Protein levels in wild-type E. coli K-12 and sdsR, oxyS, zbiJ and hfq deletion mutants after 24 h of nitrogen starvation (rows 1–194 of 776)

Escherichia coli K-12 MG1655 and four isogenic mutants were grown in glucose minimal medium with limiting ammonium until nitrogen ran out, then held in growth arrest for a further 24 hours before whole-cell proteomes were compared. SdsR, OxyS and ZbiJ are small regulatory RNAs that pair with target mRNAs to change their translation or stability. Hfq is the RNA chaperone that helps many such small RNAs find their targets. SdsR is made under the stationary-phase sigma factor RpoS and is the small RNA with the most Hfq-bound partners in long-term nitrogen-starved cells.

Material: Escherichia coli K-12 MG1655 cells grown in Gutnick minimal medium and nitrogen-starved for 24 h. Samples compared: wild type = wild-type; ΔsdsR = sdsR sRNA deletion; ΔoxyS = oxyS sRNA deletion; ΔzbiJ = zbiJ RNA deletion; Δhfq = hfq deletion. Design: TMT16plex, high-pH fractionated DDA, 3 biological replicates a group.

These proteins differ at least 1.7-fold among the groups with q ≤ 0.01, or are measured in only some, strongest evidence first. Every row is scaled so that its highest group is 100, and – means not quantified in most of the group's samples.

  hdeB, Acid stress chaperone HdeB: wild type = 59, ΔsdsR = 100, ΔoxyS = 64, ΔzbiJ = 47, Δhfq = 3
  slp, Outer membrane protein Slp: wild type = 64, ΔsdsR = 100, ΔoxyS = 55, ΔzbiJ = 53, Δhfq = 4
  hfq, RNA-binding protein Hfq: wild type = 100, ΔsdsR = 87, ΔoxyS = 73, ΔzbiJ = 84, Δhfq = 5
  ybaA, Uncharacterized protein YbaA: wild type = 91, ΔsdsR = 71, ΔoxyS = 100, ΔzbiJ = 90, Δhfq = 4
  glpD, Aerobic glycerol-3-phosphate dehydrogenase: wild type = 5, ΔsdsR = 5, ΔoxyS = 5, ΔzbiJ = 7, Δhfq = 100
  yjdN, Protein YjdN: wild type = 100, ΔsdsR = 84, ΔoxyS = 95, ΔzbiJ = 89, Δhfq = 9
  glpR, Glycerol-3-phosphate regulon repressor: wild type = 85, ΔsdsR = 100, ΔoxyS = 85, ΔzbiJ = 83, Δhfq = 12
  gltP, Proton/glutamate-aspartate symporter: wild type = 6, ΔsdsR = 7, ΔoxyS = 6, ΔzbiJ = 9, Δhfq = 100
  cheW, Chemotaxis protein CheW: wild type = 7, ΔsdsR = 6, ΔoxyS = 7, ΔzbiJ = 10, Δhfq = 100
  fliA, RNA polymerase sigma factor FliA: wild type = 9, ΔsdsR = 7, ΔoxyS = 10, ΔzbiJ = 11, Δhfq = 100
  ilvB, Acetolactate synthase isozyme 1 large subunit: wild type = 12, ΔsdsR = 8, ΔoxyS = 13, ΔzbiJ = 14, Δhfq = 100
  ycaO, Ribosomal protein S12 methylthiotransferase accessory factor YcaO: wild type = 34, ΔsdsR = 11, ΔoxyS = 35, ΔzbiJ = 39, Δhfq = 100
  glsA1, Glutaminase 1: wild type = 100, ΔsdsR = 89, ΔoxyS = 96, ΔzbiJ = 92, Δhfq = 13
  treA, Periplasmic trehalase: wild type = 88, ΔsdsR = 100, ΔoxyS = 89, ΔzbiJ = 84, Δhfq = 13
  katE, Catalase HPII: wild type = 63, ΔsdsR = 100, ΔoxyS = 55, ΔzbiJ = 56, Δhfq = 10
  glpT, Glycerol-3-phosphate transporter: wild type = 5, ΔsdsR = 4, ΔoxyS = 4, ΔzbiJ = 4, Δhfq = 100
  yhcO, Uncharacterized protein YhcO: wild type = 85, ΔsdsR = 100, ΔoxyS = 80, ΔzbiJ = 74, Δhfq = 15
  yqjE, Inner membrane protein YqjE: wild type = 74, ΔsdsR = 100, ΔoxyS = 70, ΔzbiJ = 73, Δhfq = 11
  hdeA, Acid stress chaperone HdeA: wild type = 61, ΔsdsR = 100, ΔoxyS = 64, ΔzbiJ = 53, Δhfq = 10
  metF, 5,10-methylenetetrahydrofolate reductase: wild type = 22, ΔsdsR = 12, ΔoxyS = 21, ΔzbiJ = 24, Δhfq = 100
  mdtE, Multidrug resistance protein MdtE: wild type = 66, ΔsdsR = 100, ΔoxyS = 54, ΔzbiJ = 51, Δhfq = 9
  yebV, Uncharacterized protein YebV: wild type = 94, ΔsdsR = 72, ΔoxyS = 100, ΔzbiJ = 85, Δhfq = 12
  ybdL, Methionine aminotransferase: wild type = 13, ΔsdsR = 12, ΔoxyS = 13, ΔzbiJ = 16, Δhfq = 100
  osmY, Osmotically-inducible protein Y: wild type = 88, ΔsdsR = 100, ΔoxyS = 80, ΔzbiJ = 85, Δhfq = 14
  manZ, PTS system mannose-specific EIID component: wild type = 100, ΔsdsR = 87, ΔoxyS = 95, ΔzbiJ = 96, Δhfq = 18
  chiP, Chitoporin: wild type = 6, ΔsdsR = 5, ΔoxyS = 6, ΔzbiJ = 6, Δhfq = 100
  crl, Sigma factor-binding protein Crl: wild type = 89, ΔsdsR = 98, ΔoxyS = 100, ΔzbiJ = 95, Δhfq = 15
  ycaP, UPF0702 transmembrane protein YcaP: wild type = 96, ΔsdsR = 98, ΔoxyS = 100, ΔzbiJ = 93, Δhfq = 17
  yddH, Uncharacterized protein YddH: wild type = 99, ΔsdsR = 74, ΔoxyS = 100, ΔzbiJ = 94, Δhfq = 16
  tap, Methyl-accepting chemotaxis protein IV: wild type = 15, ΔsdsR = 15, ΔoxyS = 16, ΔzbiJ = 17, Δhfq = 100
  glpA, Anaerobic glycerol-3-phosphate dehydrogenase subunit A: wild type = 14, ΔsdsR = 18, ΔoxyS = 15, ΔzbiJ = 21, Δhfq = 100
  fliM, Flagellar motor switch protein FliM: wild type = 17, ΔsdsR = 17, ΔoxyS = 21, ΔzbiJ = 21, Δhfq = 100
  yegS, Lipid kinase YegS: wild type = 100, ΔsdsR = 71, ΔoxyS = 93, ΔzbiJ = 92, Δhfq = 15
  fic, Probable protein adenylyltransferase Fic: wild type = 100, ΔsdsR = 74, ΔoxyS = 100, ΔzbiJ = 95, Δhfq = 18
  gdhA, NADP-specific glutamate dehydrogenase: wild type = 10, ΔsdsR = 6, ΔoxyS = 10, ΔzbiJ = 11, Δhfq = 100
  fliI, Flagellum-specific ATP synthase: wild type = 13, ΔsdsR = 13, ΔoxyS = 14, ΔzbiJ = 17, Δhfq = 100
  treF, Cytoplasmic trehalase: wild type = 57, ΔsdsR = 100, ΔoxyS = 57, ΔzbiJ = 58, Δhfq = 14
  lysA, Diaminopimelate decarboxylase: wild type = 34, ΔsdsR = 15, ΔoxyS = 33, ΔzbiJ = 38, Δhfq = 100
  sbmA, Peptide antibiotic transporter SbmA: wild type = 16, ΔsdsR = 15, ΔoxyS = 15, ΔzbiJ = 17, Δhfq = 100
  yhjG, AsmA family protein YhjG: wild type = 82, ΔsdsR = 100, ΔoxyS = 82, ΔzbiJ = 79, Δhfq = 18
  fliL, Flagellar protein FliL: wild type = 17, ΔsdsR = 16, ΔoxyS = 20, ΔzbiJ = 19, Δhfq = 100
  ilvC, Ketol-acid reductoisomerase (NADP(+)): wild type = 43, ΔsdsR = 13, ΔoxyS = 45, ΔzbiJ = 47, Δhfq = 100
  yhbO, Protein/nucleic acid deglycase 2: wild type = 72, ΔsdsR = 100, ΔoxyS = 70, ΔzbiJ = 68, Δhfq = 14
  yqjK, Uncharacterized protein YqjK: wild type = 88, ΔsdsR = 100, ΔoxyS = 85, ΔzbiJ = 80, Δhfq = 19
  yghA, Uncharacterized oxidoreductase YghA: wild type = 88, ΔsdsR = 100, ΔoxyS = 89, ΔzbiJ = 86, Δhfq = 16
  yfeX, Dye-decolorizing peroxidase YfeX: wild type = 18, ΔsdsR = 25, ΔoxyS = 19, ΔzbiJ = 21, Δhfq = 100
  ycaC, Probable hydrolase YcaC: wild type = 93, ΔsdsR = 79, ΔoxyS = 100, ΔzbiJ = 93, Δhfq = 14
  poxB, Pyruvate dehydrogenase [ubiquinone]: wild type = 95, ΔsdsR = 100, ΔoxyS = 97, ΔzbiJ = 94, Δhfq = 20
  ggt, Glutathione hydrolase proenzyme: wild type = 80, ΔsdsR = 100, ΔoxyS = 77, ΔzbiJ = 72, Δhfq = 17
  fepA, Ferrienterobactin receptor: wild type = 19, ΔsdsR = 24, ΔoxyS = 20, ΔzbiJ = 24, Δhfq = 100
  eptB, Kdo(2)-lipid A phosphoethanolamine 7''-transferase: wild type = 13, ΔsdsR = 16, ΔoxyS = 12, ΔzbiJ = 14, Δhfq = 100
  deoC, Deoxyribose-phosphate aldolase: wild type = 71, ΔsdsR = 100, ΔoxyS = 73, ΔzbiJ = 67, Δhfq = 19
  folE, GTP cyclohydrolase 1: wild type = 22, ΔsdsR = 15, ΔoxyS = 22, ΔzbiJ = 24, Δhfq = 100
  argG, Argininosuccinate synthase: wild type = 37, ΔsdsR = 18, ΔoxyS = 39, ΔzbiJ = 39, Δhfq = 100
  fbaB, Fructose-bisphosphate aldolase class 1: wild type = 78, ΔsdsR = 100, ΔoxyS = 77, ΔzbiJ = 73, Δhfq = 20
  gadC, Glutamate/gamma-aminobutyrate antiporter: wild type = 67, ΔsdsR = 100, ΔoxyS = 69, ΔzbiJ = 60, Δhfq = 20
  tar, Methyl-accepting chemotaxis protein II: wild type = 12, ΔsdsR = 14, ΔoxyS = 14, ΔzbiJ = 15, Δhfq = 100
  yabI, Inner membrane protein YabI: wild type = 16, ΔsdsR = 20, ΔoxyS = 17, ΔzbiJ = 19, Δhfq = 100
  metB, Cystathionine gamma-synthase: wild type = 32, ΔsdsR = 18, ΔoxyS = 31, ΔzbiJ = 34, Δhfq = 100
  ycgR, Flagellar brake protein YcgR: wild type = 11, ΔsdsR = 10, ΔoxyS = 11, ΔzbiJ = 15, Δhfq = 100
  fliG, Flagellar motor switch protein FliG: wild type = 16, ΔsdsR = 16, ΔoxyS = 18, ΔzbiJ = 18, Δhfq = 100
  dosC, Diguanylate cyclase DosC: wild type = 100, ΔsdsR = 49, ΔoxyS = 95, ΔzbiJ = 96, Δhfq = 19
  fadM, Long-chain acyl-CoA thioesterase FadM: wild type = 23, ΔsdsR = 19, ΔoxyS = 22, ΔzbiJ = 25, Δhfq = 100
  yohF, Uncharacterized oxidoreductase YohF: wild type = 88, ΔsdsR = 100, ΔoxyS = 86, ΔzbiJ = 82, Δhfq = 19
  oppD, Oligopeptide transport ATP-binding protein OppD: wild type = 21, ΔsdsR = 25, ΔoxyS = 22, ΔzbiJ = 24, Δhfq = 100
  ybeL, Uncharacterized protein YbeL: wild type = 100, ΔsdsR = 66, ΔoxyS = 93, ΔzbiJ = 92, Δhfq = 21
  yfcG, Disulfide-bond oxidoreductase YfcG: wild type = 100, ΔsdsR = 72, ΔoxyS = 99, ΔzbiJ = 92, Δhfq = 19
  flgG, Flagellar basal-body rod protein FlgG: wild type = 16, ΔsdsR = 20, ΔoxyS = 18, ΔzbiJ = 20, Δhfq = 100
  yahK, Aldehyde reductase YahK: wild type = 100, ΔsdsR = 96, ΔoxyS = 97, ΔzbiJ = 96, Δhfq = 20
  elaB, Protein ElaB: wild type = 65, ΔsdsR = 100, ΔoxyS = 58, ΔzbiJ = 50, Δhfq = 10
  mutS, DNA mismatch repair protein MutS: wild type = 22, ΔsdsR = 23, ΔoxyS = 22, ΔzbiJ = 25, Δhfq = 100
  ugd, UDP-glucose 6-dehydrogenase: wild type = 24, ΔsdsR = 19, ΔoxyS = 23, ΔzbiJ = 26, Δhfq = 100
  ftnA, Bacterial non-heme ferritin: wild type = 40, ΔsdsR = 13, ΔoxyS = 39, ΔzbiJ = 37, Δhfq = 100
  fhuE, Hydroxamate siderophore receptor FhuE: wild type = 19, ΔsdsR = 23, ΔoxyS = 20, ΔzbiJ = 24, Δhfq = 100
  flhA, Flagellar biosynthesis protein FlhA: wild type = 21, ΔsdsR = 24, ΔoxyS = 23, ΔzbiJ = 23, Δhfq = 100
  oppB, Oligopeptide transport system permease protein OppB: wild type = 19, ΔsdsR = 23, ΔoxyS = 19, ΔzbiJ = 22, Δhfq = 100
  ygiQ, UPF0313 protein YgiQ: wild type = 100, ΔsdsR = 61, ΔoxyS = 87, ΔzbiJ = 87, Δhfq = 12
  chiQ, Uncharacterized lipoprotein ChiQ: wild type = 15, ΔsdsR = 14, ΔoxyS = 15, ΔzbiJ = 16, Δhfq = 100
  nrdI, Protein NrdI: wild type = 27, ΔsdsR = 100, ΔoxyS = 25, ΔzbiJ = 24, Δhfq = 12
  ydeI, Uncharacterized protein YdeI: wild type = 72, ΔsdsR = 100, ΔoxyS = 71, ΔzbiJ = 68, Δhfq = 18
  metE, 5-methyltetrahydropteroyltriglutamate--homocysteine methyltransferase: wild type = 55, ΔsdsR = 16, ΔoxyS = 59, ΔzbiJ = 58, Δhfq = 100
  yhcN, Uncharacterized protein YhcN: wild type = 43, ΔsdsR = 17, ΔoxyS = 45, ΔzbiJ = 45, Δhfq = 100
  mdtK, Multidrug resistance protein MdtK: wild type = 20, ΔsdsR = 21, ΔoxyS = 21, ΔzbiJ = 23, Δhfq = 100
  yehZ, Glycine betaine-binding protein YehZ: wild type = 86, ΔsdsR = 100, ΔoxyS = 83, ΔzbiJ = 78, Δhfq = 21
  motB, Motility protein B: wild type = 20, ΔsdsR = 19, ΔoxyS = 18, ΔzbiJ = 22, Δhfq = 100
  speD, S-adenosylmethionine decarboxylase proenzyme: wild type = 30, ΔsdsR = 21, ΔoxyS = 33, ΔzbiJ = 36, Δhfq = 100
  cspB, Cold shock-like protein CspB: wild type = 22, ΔsdsR = 100, ΔoxyS = 35, ΔzbiJ = 40, Δhfq = 10
  argF, Ornithine carbamoyltransferase subunit F: wild type = 16, ΔsdsR = 10, ΔoxyS = 19, ΔzbiJ = 20, Δhfq = 100
  flgE, Flagellar hook protein FlgE: wild type = 19, ΔsdsR = 23, ΔoxyS = 21, ΔzbiJ = 22, Δhfq = 100
  ahr, Aldehyde reductase Ahr: wild type = 100, ΔsdsR = 79, ΔoxyS = 98, ΔzbiJ = 94, Δhfq = 20
  hsdR, Type I restriction enzyme EcoKI endonuclease subunit: wild type = 24, ΔsdsR = 19, ΔoxyS = 24, ΔzbiJ = 27, Δhfq = 100
  wza, Putative polysaccharide export protein Wza: wild type = 21, ΔsdsR = 24, ΔoxyS = 26, ΔzbiJ = 27, Δhfq = 100
  crfC, Clamp-binding protein CrfC: wild type = 21, ΔsdsR = 16, ΔoxyS = 20, ΔzbiJ = 21, Δhfq = 100
  argH, Argininosuccinate lyase: wild type = 43, ΔsdsR = 24, ΔoxyS = 41, ΔzbiJ = 45, Δhfq = 100
  cheB, Protein-glutamate methylesterase/protein-glutamine glutaminase: wild type = 25, ΔsdsR = 21, ΔoxyS = 26, ΔzbiJ = 27, Δhfq = 100
  fliF, Flagellar M-ring protein: wild type = 16, ΔsdsR = 18, ΔoxyS = 17, ΔzbiJ = 19, Δhfq = 100
  agp, Glucose-1-phosphatase: wild type = 91, ΔsdsR = 100, ΔoxyS = 89, ΔzbiJ = 84, Δhfq = 23
  phrB, Deoxyribodipyrimidine photo-lyase: wild type = 85, ΔsdsR = 100, ΔoxyS = 84, ΔzbiJ = 83, Δhfq = 25
  flgB, Flagellar basal body rod protein FlgB: wild type = 21, ΔsdsR = 27, ΔoxyS = 22, ΔzbiJ = 23, Δhfq = 100
  ydcS, Bifunctional polyhydroxybutyrate synthase / ABC transporter periplasmic binding protein: wild type = 55, ΔsdsR = 100, ΔoxyS = 51, ΔzbiJ = 49, Δhfq = 20
  gltJ, Glutamate/aspartate import permease protein GltJ: wild type = 21, ΔsdsR = 25, ΔoxyS = 22, ΔzbiJ = 25, Δhfq = 100
  gatD, Galactitol 1-phosphate 5-dehydrogenase: wild type = 95, ΔsdsR = 70, ΔoxyS = 100, ΔzbiJ = 95, Δhfq = 25
  glpK, Glycerol kinase: wild type = 12, ΔsdsR = 13, ΔoxyS = 11, ΔzbiJ = 14, Δhfq = 100
  metL, Bifunctional aspartokinase/homoserine dehydrogenase 2: wild type = 40, ΔsdsR = 23, ΔoxyS = 40, ΔzbiJ = 42, Δhfq = 100
  qorA, Quinone oxidoreductase 1: wild type = 72, ΔsdsR = 100, ΔoxyS = 71, ΔzbiJ = 69, Δhfq = 22
  yciT, Uncharacterized HTH-type transcriptional regulator YciT: wild type = 17, ΔsdsR = 20, ΔoxyS = 17, ΔzbiJ = 20, Δhfq = 100
  bfr, Bacterioferritin: wild type = 98, ΔsdsR = 100, ΔoxyS = 90, ΔzbiJ = 83, Δhfq = 20
  tktA, Transketolase 1: wild type = 40, ΔsdsR = 21, ΔoxyS = 40, ΔzbiJ = 43, Δhfq = 100
  flgI, Flagellar P-ring protein: wild type = 22, ΔsdsR = 24, ΔoxyS = 23, ΔzbiJ = 25, Δhfq = 100
  flgF, Flagellar basal-body rod protein FlgF: wild type = 21, ΔsdsR = 24, ΔoxyS = 23, ΔzbiJ = 25, Δhfq = 100
  hcxB, Hydroxycarboxylate dehydrogenase B: wild type = 44, ΔsdsR = 27, ΔoxyS = 45, ΔzbiJ = 25, Δhfq = 100
  hcxA, Hydroxycarboxylate dehydrogenase A: wild type = 19, ΔsdsR = 15, ΔoxyS = 19, ΔzbiJ = 21, Δhfq = 100
  dctA, Aerobic C4-dicarboxylate transport protein: wild type = 30, ΔsdsR = 23, ΔoxyS = 32, ΔzbiJ = 35, Δhfq = 100
  ilvE, Branched-chain-amino-acid aminotransferase: wild type = 46, ΔsdsR = 27, ΔoxyS = 47, ΔzbiJ = 49, Δhfq = 100
  yfdC, Inner membrane protein YfdC: wild type = 71, ΔsdsR = 100, ΔoxyS = 70, ΔzbiJ = 68, Δhfq = 23
  aidB, Putative acyl-CoA dehydrogenase AidB: wild type = 79, ΔsdsR = 100, ΔoxyS = 82, ΔzbiJ = 74, Δhfq = 18
  menI, 1,4-dihydroxy-2-naphthoyl-CoA hydrolase: wild type = 34, ΔsdsR = 22, ΔoxyS = 37, ΔzbiJ = 42, Δhfq = 100
  yebF, Protein YebF: wild type = 96, ΔsdsR = 100, ΔoxyS = 99, ΔzbiJ = 87, Δhfq = 21
  aroG, Phospho-2-dehydro-3-deoxyheptonate aldolase, Phe-sensitive: wild type = 43, ΔsdsR = 25, ΔoxyS = 44, ΔzbiJ = 48, Δhfq = 100
  ydcK, Uncharacterized acetyltransferase YdcK: wild type = 83, ΔsdsR = 100, ΔoxyS = 78, ΔzbiJ = 77, Δhfq = 24
  pdeG, Probable cyclic di-GMP phosphodiesterase PdeG: wild type = 86, ΔsdsR = 100, ΔoxyS = 87, ΔzbiJ = 88, Δhfq = 29
  ynhG, Probable L,D-transpeptidase YnhG: wild type = 98, ΔsdsR = 97, ΔoxyS = 100, ΔzbiJ = 89, Δhfq = 27
  talA, Transaldolase A: wild type = 79, ΔsdsR = 100, ΔoxyS = 77, ΔzbiJ = 73, Δhfq = 28
  yjbJ, UPF0337 protein YjbJ: wild type = 90, ΔsdsR = 100, ΔoxyS = 91, ΔzbiJ = 88, Δhfq = 21
  fliO, Flagellar protein FliO: wild type = 20, ΔsdsR = 21, ΔoxyS = 25, ΔzbiJ = 24, Δhfq = 100
  puuD, Gamma-glutamyl-gamma-aminobutyrate hydrolase PuuD: wild type = 21, ΔsdsR = 20, ΔoxyS = 24, ΔzbiJ = 25, Δhfq = 100
  osmC, Peroxiredoxin OsmC: wild type = 73, ΔsdsR = 100, ΔoxyS = 71, ΔzbiJ = 79, Δhfq = 24
  gltA, Citrate synthase: wild type = 39, ΔsdsR = 29, ΔoxyS = 40, ΔzbiJ = 40, Δhfq = 100
  ydeJ, Protein YdeJ: wild type = 99, ΔsdsR = 87, ΔoxyS = 100, ΔzbiJ = 99, Δhfq = 28
  ybjP, Uncharacterized lipoprotein YbjP: wild type = 69, ΔsdsR = 100, ΔoxyS = 72, ΔzbiJ = 67, Δhfq = 24
  yncG, Uncharacterized GST-like protein YncG: wild type = 92, ΔsdsR = 100, ΔoxyS = 91, ΔzbiJ = 93, Δhfq = 28
  cheA, Chemotaxis protein CheA: wild type = 28, ΔsdsR = 29, ΔoxyS = 28, ΔzbiJ = 30, Δhfq = 100
  yhjD, Inner membrane protein YhjD: wild type = 73, ΔsdsR = 100, ΔoxyS = 75, ΔzbiJ = 69, Δhfq = 26
  ydhF, Oxidoreductase YdhF: wild type = 91, ΔsdsR = 100, ΔoxyS = 88, ΔzbiJ = 84, Δhfq = 29
  mdh, Malate dehydrogenase: wild type = 42, ΔsdsR = 18, ΔoxyS = 45, ΔzbiJ = 45, Δhfq = 100
  murA, UDP-N-acetylglucosamine 1-carboxyvinyltransferase: wild type = 48, ΔsdsR = 27, ΔoxyS = 49, ΔzbiJ = 53, Δhfq = 100
  trg, Methyl-accepting chemotaxis protein III: wild type = 20, ΔsdsR = 22, ΔoxyS = 22, ΔzbiJ = 24, Δhfq = 100
  oppF, Oligopeptide transport ATP-binding protein OppF: wild type = 34, ΔsdsR = 31, ΔoxyS = 31, ΔzbiJ = 33, Δhfq = 100
  yeaY, Uncharacterized lipoprotein YeaY: wild type = 18, ΔsdsR = 26, ΔoxyS = 18, ΔzbiJ = 19, Δhfq = 100
  serA, D-3-phosphoglycerate dehydrogenase: wild type = 43, ΔsdsR = 26, ΔoxyS = 42, ΔzbiJ = 46, Δhfq = 100
  cvrA, K(+)/H(+) antiporter NhaP2: wild type = 26, ΔsdsR = 30, ΔoxyS = 29, ΔzbiJ = 30, Δhfq = 100
  proW, Glycine betaine/proline betaine transport system permease protein ProW: wild type = 77, ΔsdsR = 95, ΔoxyS = 100, ΔzbiJ = 93, Δhfq = 23
  minC, Septum site-determining protein MinC: wild type = 78, ΔsdsR = 100, ΔoxyS = 79, ΔzbiJ = 75, Δhfq = 29
  mdtF, Multidrug resistance protein MdtF: wild type = 71, ΔsdsR = 100, ΔoxyS = 59, ΔzbiJ = 58, Δhfq = 19
  flgH, Flagellar L-ring protein: wild type = 23, ΔsdsR = 25, ΔoxyS = 25, ΔzbiJ = 26, Δhfq = 100
  wrbA, NAD(P)H dehydrogenase (quinone): wild type = 69, ΔsdsR = 100, ΔoxyS = 68, ΔzbiJ = 66, Δhfq = 24
  ybgA, Uncharacterized protein YbgA: wild type = 100, ΔsdsR = 97, ΔoxyS = 97, ΔzbiJ = 96, Δhfq = 28
  tyrA, T-protein: wild type = 44, ΔsdsR = 21, ΔoxyS = 41, ΔzbiJ = 46, Δhfq = 100
  ykfB, Uncharacterized protein YkfB: wild type = 18, ΔsdsR = 16, ΔoxyS = 18, ΔzbiJ = 18, Δhfq = 100
  gltL, Glutamate/aspartate import ATP-binding protein GltL: wild type = 33, ΔsdsR = 38, ΔoxyS = 33, ΔzbiJ = 33, Δhfq = 100
  grxA, Glutaredoxin 1: wild type = 66, ΔsdsR = 100, ΔoxyS = 61, ΔzbiJ = 59, Δhfq = 25
  dut, Deoxyuridine 5'-triphosphate nucleotidohydrolase: wild type = 51, ΔsdsR = 20, ΔoxyS = 50, ΔzbiJ = 51, Δhfq = 100
  pyrE, Orotate phosphoribosyltransferase: wild type = 48, ΔsdsR = 27, ΔoxyS = 48, ΔzbiJ = 52, Δhfq = 100
  psiF, Phosphate starvation-inducible protein PsiF: wild type = 95, ΔsdsR = 59, ΔoxyS = 100, ΔzbiJ = 94, Δhfq = 17
  deoB, Phosphopentomutase: wild type = 97, ΔsdsR = 89, ΔoxyS = 100, ΔzbiJ = 98, Δhfq = 33
  yegU, Uncharacterized protein YegU: wild type = 45, ΔsdsR = 26, ΔoxyS = 43, ΔzbiJ = 45, Δhfq = 100
  rfbC, dTDP-4-dehydrorhamnose 3,5-epimerase: wild type = 38, ΔsdsR = 22, ΔoxyS = 38, ΔzbiJ = 42, Δhfq = 100
  manX, PTS system mannose-specific EIIAB component: wild type = 100, ΔsdsR = 79, ΔoxyS = 95, ΔzbiJ = 97, Δhfq = 33
  lysC, Lysine-sensitive aspartokinase 3: wild type = 48, ΔsdsR = 23, ΔoxyS = 44, ΔzbiJ = 49, Δhfq = 100
  amyA, Cytoplasmic alpha-amylase: wild type = 100, ΔsdsR = 64, ΔoxyS = 95, ΔzbiJ = 95, Δhfq = 27
  fadD, Long-chain-fatty-acid--CoA ligase: wild type = 29, ΔsdsR = 31, ΔoxyS = 34, ΔzbiJ = 35, Δhfq = 100
  fliC, Flagellin: wild type = 22, ΔsdsR = 28, ΔoxyS = 17, ΔzbiJ = 20, Δhfq = 100
  nhoA, Arylamine N-acetyltransferase: wild type = 84, ΔsdsR = 100, ΔoxyS = 81, ΔzbiJ = 85, Δhfq = 25
  ndk, Nucleoside diphosphate kinase: wild type = 65, ΔsdsR = 27, ΔoxyS = 64, ΔzbiJ = 66, Δhfq = 100
  deoA, Thymidine phosphorylase: wild type = 82, ΔsdsR = 100, ΔoxyS = 82, ΔzbiJ = 80, Δhfq = 31
  potF, Putrescine-binding periplasmic protein PotF: wild type = 63, ΔsdsR = 100, ΔoxyS = 65, ΔzbiJ = 66, Δhfq = 31
  chaB, Putative cation transport regulator ChaB: wild type = 96, ΔsdsR = 100, ΔoxyS = 88, ΔzbiJ = 86, Δhfq = 29
  yccJ, Uncharacterized protein YccJ: wild type = 100, ΔsdsR = 99, ΔoxyS = 86, ΔzbiJ = 92, Δhfq = 27
  rfbD, dTDP-4-dehydrorhamnose reductase: wild type = 54, ΔsdsR = 27, ΔoxyS = 54, ΔzbiJ = 56, Δhfq = 100
  def, Peptide deformylase: wild type = 83, ΔsdsR = 100, ΔoxyS = 84, ΔzbiJ = 82, Δhfq = 34
  pdeL, Cyclic di-GMP phosphodiesterase PdeL: wild type = 100, ΔsdsR = 39, ΔoxyS = 46, ΔzbiJ = 50, Δhfq = 17
  ydcL, Uncharacterized lipoprotein YdcL: wild type = 100, ΔsdsR = 90, ΔoxyS = 81, ΔzbiJ = 87, Δhfq = 26
  minD, Septum site-determining protein MinD: wild type = 85, ΔsdsR = 100, ΔoxyS = 88, ΔzbiJ = 82, Δhfq = 33
  folP, Dihydropteroate synthase: wild type = 46, ΔsdsR = 27, ΔoxyS = 46, ΔzbiJ = 48, Δhfq = 100
  yajO, 1-deoxyxylulose-5-phosphate synthase YajO: wild type = 100, ΔsdsR = 99, ΔoxyS = 95, ΔzbiJ = 97, Δhfq = 32
  malK, Maltose/maltodextrin import ATP-binding protein MalK: wild type = 99, ΔsdsR = 79, ΔoxyS = 100, ΔzbiJ = 98, Δhfq = 32
  pflB, Formate acetyltransferase 1: wild type = 100, ΔsdsR = 87, ΔoxyS = 100, ΔzbiJ = 97, Δhfq = 31
  yahO, Uncharacterized protein YahO: wild type = 100, ΔsdsR = 70, ΔoxyS = 96, ΔzbiJ = 72, Δhfq = 21
  ygiM, Uncharacterized protein YgiM: wild type = 34, ΔsdsR = 36, ΔoxyS = 33, ΔzbiJ = 34, Δhfq = 100
  trhP, tRNA hydroxylation protein P: wild type = 49, ΔsdsR = 28, ΔoxyS = 46, ΔzbiJ = 48, Δhfq = 100
  hflX, GTPase HflX: wild type = 94, ΔsdsR = 100, ΔoxyS = 97, ΔzbiJ = 96, Δhfq = 35
  yggE, Uncharacterized protein YggE: wild type = 85, ΔsdsR = 100, ΔoxyS = 80, ΔzbiJ = 81, Δhfq = 31
  lrhA, Probable HTH-type transcriptional regulator LrhA: wild type = 25, ΔsdsR = 25, ΔoxyS = 24, ΔzbiJ = 26, Δhfq = 100
  yqjD, Uncharacterized protein YqjD: wild type = 93, ΔsdsR = 100, ΔoxyS = 86, ΔzbiJ = 84, Δhfq = 31
  grxB, Glutaredoxin 2: wild type = 67, ΔsdsR = 100, ΔoxyS = 69, ΔzbiJ = 63, Δhfq = 27
  ygiW, Protein YgiW: wild type = 100, ΔsdsR = 61, ΔoxyS = 97, ΔzbiJ = 99, Δhfq = 25
  viaA, Regulatory protein ViaA: wild type = 84, ΔsdsR = 100, ΔoxyS = 91, ΔzbiJ = 85, Δhfq = 35
  kbp, Potassium binding protein Kbp: wild type = 94, ΔsdsR = 100, ΔoxyS = 81, ΔzbiJ = 84, Δhfq = 27
  sthA, Soluble pyridine nucleotide transhydrogenase: wild type = 38, ΔsdsR = 29, ΔoxyS = 38, ΔzbiJ = 40, Δhfq = 100
  metN, Methionine import ATP-binding protein MetN: wild type = 36, ΔsdsR = 42, ΔoxyS = 39, ΔzbiJ = 39, Δhfq = 100
  ydiZ, Uncharacterized protein YdiZ: wild type = 100, ΔsdsR = 87, ΔoxyS = 88, ΔzbiJ = 84, Δhfq = 18
  oppA, Periplasmic oligopeptide-binding protein OppA: wild type = 31, ΔsdsR = 35, ΔoxyS = 26, ΔzbiJ = 30, Δhfq = 100
  menB, 1,4-dihydroxy-2-naphthoyl-CoA synthase: wild type = 100, ΔsdsR = 66, ΔoxyS = 97, ΔzbiJ = 92, Δhfq = 36
  leuB, 3-isopropylmalate dehydrogenase: wild type = 23, ΔsdsR = 20, ΔoxyS = 23, ΔzbiJ = 25, Δhfq = 100

Hfq protein falls to a few percent of its wild-type level in the hfq mutant; the small residual signal likely reflects ratio compression in isobaric tagging. RpoS and RpoS-dependent stress proteins such as HdeA, HdeB, KatE and OsmY are highest in the sdsR mutant and lowest without Hfq, which fits the known need for Hfq in rpoS translation. Loss of Hfq also raises flagellar and chemotaxis proteins (FliA, CheW, Tap, FlgI) and glycerol-3-phosphate uptake and oxidation enzymes (GlpT, GlpD, GlpA), while the glp repressor GlpR falls.